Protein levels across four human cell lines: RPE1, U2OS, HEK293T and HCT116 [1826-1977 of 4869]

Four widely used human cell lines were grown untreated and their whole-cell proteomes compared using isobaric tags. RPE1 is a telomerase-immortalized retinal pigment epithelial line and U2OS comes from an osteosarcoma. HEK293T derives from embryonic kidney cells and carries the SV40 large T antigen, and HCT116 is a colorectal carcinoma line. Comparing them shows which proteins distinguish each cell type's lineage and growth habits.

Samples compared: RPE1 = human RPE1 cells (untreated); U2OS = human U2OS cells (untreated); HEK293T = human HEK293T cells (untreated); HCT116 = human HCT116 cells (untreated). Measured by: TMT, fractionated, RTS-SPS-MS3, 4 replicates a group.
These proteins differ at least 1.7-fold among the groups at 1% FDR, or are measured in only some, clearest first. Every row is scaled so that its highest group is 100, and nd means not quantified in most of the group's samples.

{"symbol": "ALDOC", "name": "Fructose-bisphosphate aldolase C", "RPE1": 26, "U2OS": 37, "HEK293T": 44, "HCT116": 100}
{"symbol": "CENPE", "name": "Centromere-associated protein E", "RPE1": 87, "U2OS": 68, "HEK293T": 100, "HCT116": 35}
{"symbol": "AHDC1", "name": "Transcription factor Gibbin", "RPE1": 100, "U2OS": 78, "HEK293T": 33, "HCT116": 60}
{"symbol": "RIOK1", "name": "Serine/threonine-protein kinase RIO1", "RPE1": 36, "U2OS": 40, "HEK293T": 100, "HCT116": 83}
{"symbol": "CTSL", "name": "Procathepsin L", "RPE1": 73, "U2OS": 100, "HEK293T": 27, "HCT116": 34}
{"symbol": "ASB1", "name": "Ankyrin repeat and SOCS box protein 1", "RPE1": 100, "U2OS": 74, "HEK293T": 27, "HCT116": 50}
{"symbol": "IRF2BPL", "name": "Probable E3 ubiquitin-protein ligase IRF2BPL", "RPE1": 85, "U2OS": 100, "HEK293T": 27, "HCT116": 79}
{"symbol": "SAPCD2", "name": "Suppressor APC domain-containing protein 2", "RPE1": 64, "U2OS": 29, "HEK293T": 45, "HCT116": 100}
{"symbol": "SWAP70", "name": "Switch-associated protein 70", "RPE1": 100, "U2OS": 74, "HEK293T": 36, "HCT116": 52}
{"symbol": "ATAD2B", "name": "ATPase family AAA domain-containing protein 2B", "RPE1": 35, "U2OS": 54, "HEK293T": 100, "HCT116": 37}
{"symbol": "FAM241A", "name": "Uncharacterized protein FAM241A", "RPE1": 33, "U2OS": 97, "HEK293T": 100, "HCT116": 96}
{"symbol": "GCFC2", "name": "Intron Large complex component GCFC2", "RPE1": 38, "U2OS": 44, "HEK293T": 100, "HCT116": 34}
{"symbol": "TMEM87B", "name": "Transmembrane protein 87B", "RPE1": 100, "U2OS": 81, "HEK293T": 25, "HCT116": 44}
{"symbol": "RNF31", "name": "E3 ubiquitin-protein ligase RNF31", "RPE1": 100, "U2OS": 89, "HEK293T": 35, "HCT116": 84}
{"symbol": "PPAT", "name": "Amidophosphoribosyltransferase", "RPE1": 38, "U2OS": 74, "HEK293T": 87, "HCT116": 100}
{"symbol": "RECQL", "name": "ATP-dependent DNA helicase Q1", "RPE1": 91, "U2OS": 100, "HEK293T": 49, "HCT116": 39}
{"symbol": "AK3", "name": "GTP:AMP phosphotransferase AK3, mitochondrial", "RPE1": 100, "U2OS": 49, "HEK293T": 21, "HCT116": 35}
{"symbol": "POLR3A", "name": "DNA-directed RNA polymerase III subunit RPC1", "RPE1": 35, "U2OS": 42, "HEK293T": 100, "HCT116": 56}
{"symbol": "RHOA", "name": "Transforming protein RhoA", "RPE1": 96, "U2OS": 100, "HEK293T": 27, "HCT116": 43}
{"symbol": "ESS2", "name": "Splicing factor ESS-2 homolog", "RPE1": 36, "U2OS": 33, "HEK293T": 100, "HCT116": 49}
{"symbol": "ABCA3", "name": "Phospholipid-transporting ATPase ABCA3", "RPE1": 93, "U2OS": 25, "HEK293T": 100, "HCT116": 37}
{"symbol": "TCF7L2", "name": "Transcription factor 7-like 2", "RPE1": 34, "U2OS": 35, "HEK293T": 36, "HCT116": 100}
{"symbol": "ARRB2", "name": "Beta-arrestin-2", "RPE1": 28, "U2OS": 59, "HEK293T": 100, "HCT116": 97}
{"symbol": "OMA1", "name": "Metalloendopeptidase OMA1, mitochondrial", "RPE1": 34, "U2OS": 34, "HEK293T": 100, "HCT116": 56}
{"symbol": "BRD2", "name": "Bromodomain-containing protein 2", "RPE1": 36, "U2OS": 32, "HEK293T": 100, "HCT116": 73}
{"symbol": "NEK9", "name": "Serine/threonine-protein kinase Nek9", "RPE1": 100, "U2OS": 38, "HEK293T": 88, "HCT116": 57}
{"symbol": "CHMP2A", "name": "Charged multivesicular body protein 2a", "RPE1": 100, "U2OS": 28, "HEK293T": 62, "HCT116": 94}
{"symbol": "ACOT9", "name": "Acyl-coenzyme A thioesterase 9, mitochondrial", "RPE1": 100, "U2OS": 65, "HEK293T": 38, "HCT116": 91}
{"symbol": "CEP290", "name": "Centrosomal protein of 290 kDa", "RPE1": 66, "U2OS": 42, "HEK293T": 100, "HCT116": 32}
{"symbol": "LRFN1", "name": "Leucine-rich repeat and fibronectin type III domain-containing protein 1", "RPE1": 20, "U2OS": 50, "HEK293T": 100, "HCT116": 85}
{"symbol": "THOC2", "name": "THO complex subunit 2", "RPE1": 46, "U2OS": 38, "HEK293T": 100, "HCT116": 59}
{"symbol": "P3H1", "name": "Prolyl 3-hydroxylase 1", "RPE1": 100, "U2OS": 96, "HEK293T": 59, "HCT116": 34}
{"symbol": "UBE2S", "name": "Ubiquitin-conjugating enzyme E2 S", "RPE1": 31, "U2OS": 49, "HEK293T": 80, "HCT116": 100}
{"symbol": "MARCKSL1", "name": "MARCKS-related protein", "RPE1": 31, "U2OS": 46, "HEK293T": 100, "HCT116": 44}
{"symbol": "ALAD", "name": "Delta-aminolevulinic acid dehydratase", "RPE1": 100, "U2OS": 52, "HEK293T": 46, "HCT116": 33}
{"symbol": "TUBB3", "name": "Tubulin beta-3 chain", "RPE1": 100, "U2OS": 80, "HEK293T": 38, "HCT116": 50}
{"symbol": "CEP89", "name": "Centrosomal protein of 89 kDa", "RPE1": 100, "U2OS": 38, "HEK293T": 30, "HCT116": 39}
{"symbol": "EYA3", "name": "Protein phosphatase EYA3", "RPE1": 37, "U2OS": 34, "HEK293T": 100, "HCT116": 64}
{"symbol": "CDK6", "name": "Cyclin-dependent kinase 6", "RPE1": 41, "U2OS": 100, "HEK293T": 36, "HCT116": 36}
{"symbol": "LGMN", "name": "Legumain", "RPE1": 30, "U2OS": 100, "HEK293T": 100, "HCT116": 73}
{"symbol": "ACTR1B", "name": "Beta-centractin", "RPE1": 100, "U2OS": 68, "HEK293T": 46, "HCT116": 30}
{"symbol": "EHD3", "name": "EH domain-containing protein 3", "RPE1": 100, "U2OS": 73, "HEK293T": 38, "HCT116": 36}
{"symbol": "TMSB10", "name": "Thymosin beta-10", "RPE1": 65, "U2OS": 85, "HEK293T": 22, "HCT116": 100}
{"symbol": "EXOC6", "name": "Exocyst complex component 6", "RPE1": 89, "U2OS": 38, "HEK293T": 100, "HCT116": 49}
{"symbol": "SKIC3", "name": "Superkiller complex protein 3", "RPE1": 95, "U2OS": 91, "HEK293T": 100, "HCT116": 37}
{"symbol": "MYO5A", "name": "Unconventional myosin-Va", "RPE1": 100, "U2OS": 47, "HEK293T": 38, "HCT116": 45}
{"symbol": "GALNT10", "name": "Polypeptide N-acetylgalactosaminyltransferase 10", "RPE1": 100, "U2OS": 28, "HEK293T": 32, "HCT116": 29}
{"symbol": "MTHFR", "name": "Methylenetetrahydrofolate reductase (NADPH)", "RPE1": 31, "U2OS": 52, "HEK293T": 100, "HCT116": 39}
{"symbol": "HSP90AB1", "name": "Heat shock protein HSP 90-beta", "RPE1": 36, "U2OS": 72, "HEK293T": 43, "HCT116": 100}
{"symbol": "DERL1", "name": "Derlin-1", "RPE1": 38, "U2OS": 100, "HEK293T": 31, "HCT116": 48}
{"symbol": "P4HB", "name": "Protein disulfide-isomerase", "RPE1": 69, "U2OS": 69, "HEK293T": 34, "HCT116": 100}
{"symbol": "ERLIN2", "name": "Erlin-2", "RPE1": 100, "U2OS": 38, "HEK293T": 76, "HCT116": 46}
{"symbol": "RAB18", "name": "Ras-related protein Rab-18", "RPE1": 100, "U2OS": 98, "HEK293T": 34, "HCT116": 70}
{"symbol": "DHFR", "name": "Dihydrofolate reductase", "RPE1": 100, "U2OS": 26, "HEK293T": 29, "HCT116": 26}
{"symbol": "DYNC1I2", "name": "Cytoplasmic dynein 1 intermediate chain 2", "RPE1": 100, "U2OS": 57, "HEK293T": 56, "HCT116": 34}
{"symbol": "PPP3CA", "name": "Protein phosphatase 3 catalytic subunit alpha", "RPE1": 55, "U2OS": 86, "HEK293T": 37, "HCT116": 100}
{"symbol": "RNMT", "name": "mRNA cap guanine-N(7) methyltransferase", "RPE1": 38, "U2OS": 100, "HEK293T": 38, "HCT116": 67}
{"symbol": "BDH1", "name": "D-beta-hydroxybutyrate dehydrogenase, mitochondrial", "RPE1": 70, "U2OS": 53, "HEK293T": 24, "HCT116": 100}
{"symbol": "IFT81", "name": "Intraflagellar transport protein 81 homolog", "RPE1": 60, "U2OS": 35, "HEK293T": 100, "HCT116": 40}
{"symbol": "SIMC1", "name": "SUMO-interacting motif-containing protein 1", "RPE1": 32, "U2OS": 24, "HEK293T": 100, "HCT116": 44}
{"symbol": "ARPC4", "name": "Actin-related protein 2/3 complex subunit 4", "RPE1": 100, "U2OS": 48, "HEK293T": 36, "HCT116": 43}
{"symbol": "ZC3H8", "name": "Zinc finger CCCH domain-containing protein 8", "RPE1": 29, "U2OS": 68, "HEK293T": 100, "HCT116": 99}
{"symbol": "BRI3BP", "name": "BRI3-binding protein", "RPE1": 46, "U2OS": 38, "HEK293T": 58, "HCT116": 100}
{"symbol": "CLASP2", "name": "CLIP-associating protein 2", "RPE1": 59, "U2OS": 56, "HEK293T": 100, "HCT116": 35}
{"symbol": "DDAH1", "name": "N(G),N(G)-dimethylarginine dimethylaminohydrolase 1", "RPE1": 100, "U2OS": 69, "HEK293T": 39, "HCT116": 32}
{"symbol": "ZNF768", "name": "Zinc finger protein 768", "RPE1": 31, "U2OS": 30, "HEK293T": 100, "HCT116": 47}
{"symbol": "ZFAND1", "name": "AN1-type zinc finger protein 1", "RPE1": 38, "U2OS": 26, "HEK293T": 34, "HCT116": 100}
{"symbol": "ABHD12", "name": "Lysophosphatidylserine lipase ABHD12", "RPE1": 100, "U2OS": 72, "HEK293T": 39, "HCT116": 36}
{"symbol": "MBOAT2", "name": "Membrane-bound glycerophospholipid O-acyltransferase 2", "RPE1": 98, "U2OS": 100, "HEK293T": 69, "HCT116": 29}
{"symbol": "GNG5", "name": "Guanine nucleotide-binding protein G(I)/G(S)/G(O) subunit gamma-5", "RPE1": 26, "U2OS": 69, "HEK293T": 65, "HCT116": 100}
{"symbol": "MAN2B1", "name": "Lysosomal alpha-mannosidase", "RPE1": 100, "U2OS": 65, "HEK293T": 66, "HCT116": 35}
{"symbol": "FHOD1", "name": "FH1/FH2 domain-containing protein 1", "RPE1": 100, "U2OS": 74, "HEK293T": 64, "HCT116": 38}
{"symbol": "DCAF5", "name": "DDB1- and CUL4-associated factor 5", "RPE1": 68, "U2OS": 30, "HEK293T": 100, "HCT116": 43}
{"symbol": "NAGLU", "name": "Alpha-N-acetylglucosaminidase", "RPE1": 100, "U2OS": 31, "HEK293T": 73, "HCT116": 69}
{"symbol": "FYCO1", "name": "FYVE and coiled-coil domain-containing protein 1", "RPE1": 100, "U2OS": 35, "HEK293T": 36, "HCT116": 49}
{"symbol": "POTEF", "name": "POTE ankyrin domain family member F", "RPE1": 100, "U2OS": 80, "HEK293T": 37, "HCT116": 61}
{"symbol": "KIF21A", "name": "Kinesin-like protein KIF21A", "RPE1": 37, "U2OS": 71, "HEK293T": 69, "HCT116": 100}
{"symbol": "ARFGAP1", "name": "ADP-ribosylation factor GTPase-activating protein 1", "RPE1": 48, "U2OS": 100, "HEK293T": 38, "HCT116": 35}
{"symbol": "UBE3D", "name": "E3 ubiquitin-protein ligase E3D", "RPE1": 25, "U2OS": 49, "HEK293T": 100, "HCT116": 64}
{"symbol": "CFL1", "name": "Cofilin-1", "RPE1": 100, "U2OS": 73, "HEK293T": 34, "HCT116": 47}
{"symbol": "PPP2R3A", "name": "Serine/threonine-protein phosphatase 2A regulatory subunit B'' subunit alpha", "RPE1": 100, "U2OS": 52, "HEK293T": 32, "HCT116": 36}
{"symbol": "PRPSAP2", "name": "Phosphoribosyl pyrophosphate synthase-associated protein 2", "RPE1": 36, "U2OS": 37, "HEK293T": 100, "HCT116": 51}
{"symbol": "ARFIP1", "name": "Arfaptin-1", "RPE1": 90, "U2OS": 36, "HEK293T": 76, "HCT116": 100}
{"symbol": "TRIM24", "name": "Transcription intermediary factor 1-alpha", "RPE1": 41, "U2OS": 37, "HEK293T": 100, "HCT116": 52}
{"symbol": "TUBB6", "name": "Tubulin beta-6 chain", "RPE1": 92, "U2OS": 100, "HEK293T": 38, "HCT116": 36}
{"symbol": "EMC3", "name": "ER membrane protein complex subunit 3", "RPE1": 82, "U2OS": 89, "HEK293T": 100, "HCT116": 35}
{"symbol": "RASAL2", "name": "Ras GTPase-activating protein nGAP", "RPE1": 100, "U2OS": 60, "HEK293T": 44, "HCT116": 39}
{"symbol": "NME7", "name": "Nucleoside diphosphate kinase homolog 7", "RPE1": 49, "U2OS": 100, "HEK293T": 47, "HCT116": 34}
{"symbol": "TRIP6", "name": "Thyroid receptor-interacting protein 6", "RPE1": 100, "U2OS": 86, "HEK293T": 29, "HCT116": 64}
{"symbol": "UPF3B", "name": "Regulator of nonsense transcripts 3B", "RPE1": 42, "U2OS": 38, "HEK293T": 100, "HCT116": 49}
{"symbol": "USP47", "name": "Ubiquitin carboxyl-terminal hydrolase 47", "RPE1": 100, "U2OS": 94, "HEK293T": 69, "HCT116": 39}
{"symbol": "CCDC51", "name": "Mitochondrial potassium channel", "RPE1": 36, "U2OS": 70, "HEK293T": 100, "HCT116": 89}
{"symbol": "LIMA1", "name": "LIM domain and actin-binding protein 1", "RPE1": 69, "U2OS": 100, "HEK293T": 33, "HCT116": 73}
{"symbol": "CADPS2", "name": "Calcium-dependent secretion activator 2", "RPE1": 33, "U2OS": 41, "HEK293T": 100, "HCT116": 90}
{"symbol": "EEF2K", "name": "Eukaryotic elongation factor 2 kinase", "RPE1": 100, "U2OS": 34, "HEK293T": 39, "HCT116": 72}
{"symbol": "SAR1A", "name": "Small COPII coat GTPase SAR1A", "RPE1": 100, "U2OS": 73, "HEK293T": 47, "HCT116": 37}
{"symbol": "INPP1", "name": "Inositol polyphosphate 1-phosphatase", "RPE1": 100, "U2OS": 67, "HEK293T": 35, "HCT116": 64}
{"symbol": "MON1A", "name": "Vacuolar fusion protein MON1 homolog A", "RPE1": 47, "U2OS": 31, "HEK293T": 100, "HCT116": 83}
{"symbol": "MPRIP", "name": "Myosin phosphatase Rho-interacting protein", "RPE1": 100, "U2OS": 55, "HEK293T": 35, "HCT116": 47}
{"symbol": "RAB9A", "name": "Ras-related protein Rab-9A", "RPE1": 100, "U2OS": 38, "HEK293T": 88, "HCT116": 60}
{"symbol": "ZUP1", "name": "Zinc finger-containing ubiquitin peptidase 1", "RPE1": 33, "U2OS": 27, "HEK293T": 100, "HCT116": 57}
{"symbol": "DNAJC10", "name": "DnaJ homolog subfamily C member 10", "RPE1": 77, "U2OS": 100, "HEK293T": 65, "HCT116": 33}
{"symbol": "DBN1", "name": "Drebrin", "RPE1": 100, "U2OS": 87, "HEK293T": 39, "HCT116": 63}
{"symbol": "TNKS1BP1", "name": "182 kDa tankyrase-1-binding protein", "RPE1": 100, "U2OS": 95, "HEK293T": 38, "HCT116": 50}
{"symbol": "PDE6D", "name": "Retinal rod rhodopsin-sensitive cGMP 3',5'-cyclic phosphodiesterase subunit delta", "RPE1": 36, "U2OS": 27, "HEK293T": 100, "HCT116": 53}
{"symbol": "NBN", "name": "Nibrin", "RPE1": 83, "U2OS": 73, "HEK293T": 100, "HCT116": 39}
{"symbol": "FAM162A", "name": "Protein FAM162A", "RPE1": 31, "U2OS": 44, "HEK293T": 100, "HCT116": 68}
{"symbol": "MRS2", "name": "Magnesium transporter MRS2 homolog, mitochondrial", "RPE1": 44, "U2OS": 33, "HEK293T": 100, "HCT116": 97}
{"symbol": "TRMT44", "name": "Probable tRNA (uracil-O(2)-)-methyltransferase", "RPE1": 56, "U2OS": 26, "HEK293T": 100, "HCT116": 85}
{"symbol": "PPP1R9B", "name": "Neurabin-2", "RPE1": 78, "U2OS": 74, "HEK293T": 36, "HCT116": 100}
{"symbol": "LRRC8A", "name": "Volume-regulated anion channel subunit LRRC8A", "RPE1": 100, "U2OS": 70, "HEK293T": 40, "HCT116": 43}
{"symbol": "RRN3", "name": "RNA polymerase I-specific transcription initiation factor RRN3", "RPE1": 51, "U2OS": 35, "HEK293T": 84, "HCT116": 100}
{"symbol": "C9orf72", "name": "Guanine nucleotide exchange factor C9orf72", "RPE1": 33, "U2OS": 100, "HEK293T": 61, "HCT116": 33}
{"symbol": "DUS3L", "name": "tRNA-dihydrouridine(47) synthase [NAD(P)(+)]-like", "RPE1": 35, "U2OS": 49, "HEK293T": 100, "HCT116": 66}
{"symbol": "MFGE8", "name": "Lactadherin", "RPE1": 69, "U2OS": 100, "HEK293T": 36, "HCT116": 33}
{"symbol": "ZNF608", "name": "Zinc finger protein 608", "RPE1": 35, "U2OS": 100, "HEK293T": 59, "HCT116": 42}
{"symbol": "GNA11", "name": "Guanine nucleotide-binding protein subunit alpha-11", "RPE1": 100, "U2OS": 46, "HEK293T": 38, "HCT116": 69}
{"symbol": "HSF2", "name": "Heat shock factor protein 2", "RPE1": 30, "U2OS": 41, "HEK293T": 100, "HCT116": 79}
{"symbol": "CIT", "name": "Citron Rho-interacting kinase", "RPE1": 93, "U2OS": 100, "HEK293T": 49, "HCT116": 38}
{"symbol": "TTC7B", "name": "Tetratricopeptide repeat protein 7B", "RPE1": 62, "U2OS": 36, "HEK293T": 100, "HCT116": 60}
{"symbol": "KBTBD2", "name": "Kelch repeat and BTB domain-containing protein 2", "RPE1": 65, "U2OS": 100, "HEK293T": 34, "HCT116": 39}
{"symbol": "GGT7", "name": "Glutathione hydrolase 7", "RPE1": 67, "U2OS": 93, "HEK293T": 100, "HCT116": 31}
{"symbol": "ZNF827", "name": "Zinc finger protein 827", "RPE1": 100, "U2OS": 56, "HEK293T": 26, "HCT116": 77}
{"symbol": "ENPP1", "name": "Ectonucleotide pyrophosphatase/phosphodiesterase family member 1", "RPE1": 95, "U2OS": 46, "HEK293T": 100, "HCT116": 36}
{"symbol": "UBE2M", "name": "NEDD8-conjugating enzyme Ubc12", "RPE1": 74, "U2OS": 33, "HEK293T": 100, "HCT116": 86}
{"symbol": "M6PR", "name": "Cation-dependent mannose-6-phosphate receptor", "RPE1": 71, "U2OS": 100, "HEK293T": 34, "HCT116": 67}
{"symbol": "TSPAN9", "name": "Tetraspanin-9", "RPE1": 59, "U2OS": 100, "HEK293T": 27, "HCT116": 38}
{"symbol": "BTD", "name": "Biotinidase", "RPE1": 35, "U2OS": 67, "HEK293T": 100, "HCT116": 24}
{"symbol": "ZDHHC17", "name": "Palmitoyltransferase ZDHHC17", "RPE1": 100, "U2OS": 32, "HEK293T": 49, "HCT116": 59}
{"symbol": "C11orf68", "name": "UPF0696 protein C11orf68", "RPE1": 100, "U2OS": 54, "HEK293T": 21, "HCT116": 41}
{"symbol": "LRRC41", "name": "Leucine-rich repeat-containing protein 41", "RPE1": 98, "U2OS": 37, "HEK293T": 98, "HCT116": 100}
{"symbol": "RALB", "name": "Ras-related protein Ral-B", "RPE1": 100, "U2OS": 77, "HEK293T": 37, "HCT116": 57}
{"symbol": "MRPL12", "name": "Large ribosomal subunit protein bL12m", "RPE1": 34, "U2OS": 61, "HEK293T": 78, "HCT116": 100}
{"symbol": "SPATS2", "name": "Spermatogenesis-associated serine-rich protein 2", "RPE1": 78, "U2OS": 86, "HEK293T": 39, "HCT116": 100}
{"symbol": "PEX6", "name": "Peroxisomal ATPase PEX6", "RPE1": 100, "U2OS": 28, "HEK293T": 47, "HCT116": 72}
{"symbol": "ALKBH2", "name": "DNA oxidative demethylase ALKBH2", "RPE1": 31, "U2OS": 59, "HEK293T": 100, "HCT116": 94}
{"symbol": "CSRP2", "name": "Cysteine and glycine-rich protein 2", "RPE1": 94, "U2OS": 100, "HEK293T": 83, "HCT116": 34}
{"symbol": "TMEM87A", "name": "Transmembrane protein 87A", "RPE1": 100, "U2OS": 36, "HEK293T": 36, "HCT116": 60}
{"symbol": "STBD1", "name": "Starch-binding domain-containing protein 1", "RPE1": 100, "U2OS": 54, "HEK293T": 36, "HCT116": 69}
{"symbol": "NET1", "name": "Neuroepithelial cell-transforming gene 1 protein", "RPE1": 35, "U2OS": 52, "HEK293T": 100, "HCT116": 91}
{"symbol": "RHOJ", "name": "Rho-related GTP-binding protein RhoJ", "RPE1": 100, "U2OS": 82, "HEK293T": 13, "HCT116": 38}
{"symbol": "ACY1", "name": "Aminoacylase-1", "RPE1": 100, "U2OS": 60, "HEK293T": 24, "HCT116": 29}
{"symbol": "TMEM165", "name": "Putative divalent cation/proton antiporter TMEM165", "RPE1": 100, "U2OS": 42, "HEK293T": 32, "HCT116": 34}
{"symbol": "EOGT", "name": "EGF domain-specific O-linked N-acetylglucosamine transferase", "RPE1": 100, "U2OS": 45, "HEK293T": 35, "HCT116": 57}
{"symbol": "ACO1", "name": "Cytoplasmic aconitate hydratase", "RPE1": 83, "U2OS": 100, "HEK293T": 37, "HCT116": 59}
{"symbol": "MAPRE2", "name": "Microtubule-associated protein RP/EB family member 2", "RPE1": 47, "U2OS": 45, "HEK293T": 100, "HCT116": 38}
{"symbol": "APC", "name": "Adenomatous polyposis coli protein", "RPE1": 37, "U2OS": 78, "HEK293T": 100, "HCT116": 81}
{"symbol": "PHF19", "name": "PHD finger protein 19", "RPE1": 100, "U2OS": 38, "HEK293T": 34, "HCT116": 63}
{"symbol": "VCP", "name": "Transitional endoplasmic reticulum ATPase", "RPE1": 74, "U2OS": 100, "HEK293T": 50, "HCT116": 37}
{"symbol": "AFAP1L1", "name": "Actin filament-associated protein 1-like 1", "RPE1": 100, "U2OS": 75, "HEK293T": 31, "HCT116": 30}
{"symbol": "CCDC50", "name": "Coiled-coil domain-containing protein 50", "RPE1": 96, "U2OS": 100, "HEK293T": 34, "HCT116": 45}
{"symbol": "CYRIB", "name": "CYFIP-related Rac1 interactor B", "RPE1": 40, "U2OS": 100, "HEK293T": 46, "HCT116": 80}